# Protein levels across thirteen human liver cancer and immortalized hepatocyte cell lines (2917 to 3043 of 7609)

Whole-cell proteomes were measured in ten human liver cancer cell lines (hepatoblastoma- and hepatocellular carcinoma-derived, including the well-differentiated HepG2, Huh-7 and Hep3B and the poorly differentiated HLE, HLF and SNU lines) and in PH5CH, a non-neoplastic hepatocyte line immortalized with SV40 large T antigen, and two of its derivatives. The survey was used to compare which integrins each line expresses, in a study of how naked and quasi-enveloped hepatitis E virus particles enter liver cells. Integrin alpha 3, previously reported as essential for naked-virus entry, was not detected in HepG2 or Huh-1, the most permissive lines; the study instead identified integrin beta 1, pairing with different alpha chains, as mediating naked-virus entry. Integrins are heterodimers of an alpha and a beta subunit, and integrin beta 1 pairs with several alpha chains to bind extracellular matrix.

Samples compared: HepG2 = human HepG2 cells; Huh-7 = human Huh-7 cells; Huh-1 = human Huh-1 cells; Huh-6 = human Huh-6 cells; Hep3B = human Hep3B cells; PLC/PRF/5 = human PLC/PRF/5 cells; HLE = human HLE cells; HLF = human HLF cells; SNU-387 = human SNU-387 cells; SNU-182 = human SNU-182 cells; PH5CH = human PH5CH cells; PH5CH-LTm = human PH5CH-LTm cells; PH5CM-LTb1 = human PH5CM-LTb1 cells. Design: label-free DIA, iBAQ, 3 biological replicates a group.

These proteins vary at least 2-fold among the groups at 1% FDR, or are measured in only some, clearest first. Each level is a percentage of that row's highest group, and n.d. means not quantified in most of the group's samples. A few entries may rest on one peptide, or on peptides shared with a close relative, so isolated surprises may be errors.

symbol,HepG2,Huh-7,Huh-1,Huh-6,Hep3B,PLC/PRF/5,HLE,HLF,SNU-387,SNU-182,PH5CH,PH5CH-LTm,PH5CM-LTb1
FOXA2,54,80,13,100,49,23,n.d.,n.d.,n.d.,n.d.,17,n.d.,n.d.
NDUFS1,100,40,46,36,30,47,31,38,68,40,39,37,37
CYB5R4,27,41,25,31,29,57,83,100,47,50,23,14,5
UVRAG,15,28,8,15,16,20,22,23,34,100,17,37,31
CDR2,74,33,18,24,36,24,77,100,31,22,30,6,12
MAGT1,46,29,31,40,39,55,26,24,100,50,29,25,27
FXR1,54,88,68,100,95,24,66,85,45,89,85,63,61
TNRC6A,26,19,35,19,44,19,100,86,16,13,52,25,20
WDTC1,100,3,60,83,70,60,64,52,36,62,32,3,1
TAB2,35,36,21,24,30,21,56,76,100,98,79,42,29
CHCHD5,84,73,n.d.,5,95,70,100,57,68,15,86,70,63
TMCO4,n.d.,n.d.,4,7,n.d.,22,1,4,100,12,n.d.,10,2
SEC23IP,50,44,51,28,28,100,40,30,60,50,41,31,30
GFUS,66,68,24,43,75,50,29,39,31,100,80,64,82
TEAD4,59,15,20,100,26,23,40,56,n.d.,10,48,40,66
TLE3,31,40,77,78,n.d.,70,32,4,98,100,67,65,33
UBAC2,44,30,37,67,99,96,14,27,100,55,43,45,45
ACTR5,67,36,57,66,18,45,100,99,39,14,33,34,45
APOOL,71,n.d.,56,63,57,78,54,57,100,57,34,40,42
USP33,33,31,67,37,19,89,100,75,39,34,37,22,21
TMEM263,63,76,15,26,60,100,50,60,91,87,19,57,54
NUCKS1,39,43,18,28,99,9,12,27,100,52,60,81,60
TGS1,17,43,71,53,24,36,100,67,11,77,75,66,65
REPS1,35,49,50,59,35,56,65,83,81,100,25,26,24
THEM4,18,27,100,30,25,22,11,18,8,72,12,10,10
ADH4,100,n.d.,59,n.d.,4,79,n.d.,19,n.d.,n.d.,n.d.,n.d.,n.d.
CYB5B,55,63,43,39,23,100,28,32,20,30,36,17,15
CDIPT,33,18,18,23,31,26,32,41,100,71,32,48,48
ANKMY2,36,38,35,51,79,23,76,70,61,50,88,100,80
SPATA20,100,67,28,52,39,11,23,25,91,41,13,11,5
HEPH,n.d.,n.d.,n.d.,100,n.d.,n.d.,2,n.d.,n.d.,n.d.,n.d.,n.d.,n.d.
CAMK2B,32,39,41,52,17,19,91,75,43,45,100,73,82
TMPPE,59,100,66,31,24,50,45,39,53,52,16,12,20
UBXN7,47,49,50,70,31,15,36,39,37,77,76,100,95
GPD1,100,n.d.,30,17,14,6,n.d.,n.d.,n.d.,n.d.,n.d.,n.d.,n.d.
HDAC4,58,37,35,47,32,n.d.,14,20,100,72,50,28,29
DDX47,70,45,42,100,44,79,94,88,31,53,59,56,62
IMUP,n.d.,6,100,29,n.d.,9,n.d.,n.d.,26,50,20,n.d.,n.d.
C12orf57,6,11,4,n.d.,22,43,51,17,100,24,70,68,87
ELF3,n.d.,5,35,n.d.,26,100,n.d.,n.d.,n.d.,n.d.,4,n.d.,n.d.
ARMC6,42,91,41,44,100,80,47,52,22,36,46,51,35
METTL17,100,39,48,29,9,42,30,37,22,36,29,38,37
SMARCA1,79,99,92,37,100,67,41,40,17,61,50,53,37
MTMR1,42,36,74,44,54,22,100,97,82,79,49,50,55
ZNHIT2,25,32,73,32,62,33,65,66,31,26,78,100,91
PPCS,56,61,100,72,41,98,73,81,77,53,28,35,44
VRK1,43,56,59,76,27,88,52,55,26,100,45,38,54
LONP2,100,35,12,41,28,44,33,30,41,39,35,27,38
TXNDC5,72,52,35,43,64,40,46,34,88,100,24,34,24
DEK,47,34,44,32,67,44,67,66,63,31,89,100,90
UBA5,53,100,88,67,80,57,22,24,68,64,63,53,47
MRFAP1,36,100,31,55,50,17,60,59,34,34,98,92,100
LDLRAP1,24,7,30,100,n.d.,16,34,42,53,45,9,24,19
RRAS2,42,49,83,61,64,20,100,71,64,53,94,90,72
MAK16,100,61,26,41,43,76,65,68,21,14,35,28,42
PTBP3,36,65,52,100,54,61,23,26,48,35,37,30,31
TM7SF3,12,23,n.d.,100,35,21,36,31,n.d.,n.d.,n.d.,35,27
LYRM7,78,57,100,45,50,100,69,79,56,95,55,15,19
GSTZ1,100,23,21,53,19,61,18,20,36,52,37,13,13
MTPN,11,30,12,14,57,13,40,12,100,40,55,80,73
GFRA1,n.d.,n.d.,n.d.,n.d.,n.d.,n.d.,4,n.d.,n.d.,41,100,82,77
CAPZB,41,48,31,47,50,63,60,60,100,45,47,54,52
EMG1,57,42,33,81,69,69,100,74,23,44,39,60,55
KIF3A,28,30,45,25,23,48,92,91,61,92,73,100,97
GGH,97,64,23,90,26,100,19,19,22,39,43,59,67
WIPF2,60,58,72,42,100,88,69,57,82,34,75,34,18
IDNK,37,n.d.,100,33,56,59,n.d.,9,6,n.d.,1,n.d.,n.d.
ABCE1,43,48,56,41,40,56,100,94,36,56,63,74,76
ALG13,49,60,46,35,51,100,71,65,75,83,55,14,23
PAIP1,11,41,25,11,34,21,11,17,19,100,21,18,28
AGXT,100,7,n.d.,62,20,n.d.,n.d.,n.d.,n.d.,3,n.d.,n.d.,n.d.
ELMOD2,67,100,33,30,64,80,46,60,26,60,29,12,21
FPGS,72,29,64,100,33,29,52,52,37,36,67,8,20
ACAD8,71,44,100,75,44,48,72,52,65,74,31,15,9
TMEM50A,31,53,30,49,21,44,75,59,100,35,37,32,32
GATAD2B,42,56,66,46,100,26,68,55,58,73,85,100,96
ALG14,65,21,47,42,68,100,11,14,62,37,16,20,n.d.
PANK1,75,20,100,56,30,13,6,n.d.,n.d.,14,15,18,n.d.
COMMD6,26,46,6,42,18,35,100,38,56,37,44,74,81
MCEE,100,53,14,16,28,35,12,16,92,23,23,6,5
TMCO1,69,66,100,73,75,79,35,44,49,27,41,29,24
MKRN2,47,50,47,57,55,17,54,40,100,69,66,62,55
CASP8,64,48,57,75,70,88,84,100,93,42,31,31,29
ITM2C,80,92,13,86,36,11,17,8,46,100,64,97,54
BAG2,53,45,100,66,52,49,67,53,59,19,57,53,36
NUDCD2,26,25,16,18,26,26,100,52,69,56,41,49,55
MYO1F,19,39,53,35,43,100,25,24,18,10,31,16,30
PPOX,81,31,100,18,52,66,34,46,65,53,28,31,31
HMGCR,34,78,41,75,22,100,24,10,16,10,5,6,4
CHPT1,100,89,76,40,54,58,29,26,61,19,8,24,22
GAS6,n.d.,n.d.,n.d.,n.d.,n.d.,n.d.,5,4,100,41,16,4,3
SURF6,70,56,64,94,40,37,26,23,11,66,42,100,100
RPAP3,26,60,52,56,34,46,100,80,32,44,52,58,55
CPNE2,14,21,30,40,13,11,96,59,100,39,55,54,57
RIF1,51,73,51,67,54,43,58,46,44,24,91,99,100
C1QTNF3,47,49,19,13,34,n.d.,19,10,100,58,25,68,60
HMGB3,57,42,78,62,45,21,58,44,100,74,87,96,100
NDOR1,12,46,100,35,44,28,28,36,2,26,28,12,10
DDX28,100,38,48,44,62,57,37,41,21,25,47,62,67
RASAL2,25,26,71,35,64,47,100,100,43,66,93,94,95
MCCC2,85,63,100,31,40,50,38,39,29,61,28,38,35
MTM1,92,46,100,20,56,61,22,28,50,69,35,35,32
SLC18B1,18,100,74,n.d.,76,22,17,n.d.,n.d.,11,n.d.,n.d.,n.d.
LACTB,43,72,45,16,89,100,14,29,54,51,60,61,55
SAGE1,n.d.,n.d.,70,n.d.,n.d.,100,69,58,n.d.,n.d.,2,n.d.,n.d.
CHLSN,62,34,32,99,42,26,36,40,37,30,70,93,100
REXO4,43,71,100,63,61,65,54,51,15,58,69,53,58
UBE2E1,31,32,61,53,73,86,100,65,10,61,20,45,41
ARF1,13,78,57,100,57,52,10,22,20,9,35,n.d.,n.d.
PPP1CA,34,76,38,36,85,36,52,51,100,34,64,67,60
GALE,100,35,35,87,33,48,15,65,43,36,11,7,11
SLC25A42,78,100,19,5,51,32,n.d.,13,n.d.,7,7,n.d.,1
TOP2A,39,73,45,74,80,56,57,64,34,34,74,95,100
CKS1B,21,100,70,92,57,41,61,74,9,37,58,6,6
TP53BP2,19,58,44,38,98,41,64,72,35,53,100,70,82
CHAF1B,35,48,50,61,74,55,57,75,36,22,78,84,100
CDR2L,5,13,50,34,n.d.,61,11,12,15,100,49,28,36
SMAD2,26,37,41,37,46,44,100,72,85,42,74,90,79
GPATCH1,51,37,69,26,30,38,50,59,18,100,27,17,17
RHOD,n.d.,100,n.d.,17,22,27,n.d.,n.d.,74,7,24,25,32
NFS1,100,56,93,74,50,100,77,80,31,60,51,54,58
MXRA8,11,18,n.d.,16,n.d.,n.d.,n.d.,n.d.,n.d.,100,n.d.,n.d.,n.d.
PDCD6,53,21,70,48,44,71,30,42,46,100,39,36,37
MCTS1,36,23,27,38,28,64,40,55,45,100,39,41,41
PDIA3,87,59,50,51,86,100,33,33,74,59,52,57,52
CRABP1,n.d.,14,n.d.,3,n.d.,n.d.,n.d.,n.d.,n.d.,100,2,n.d.,n.d.
PSME3IP1,27,31,35,29,39,10,100,44,45,31,58,94,82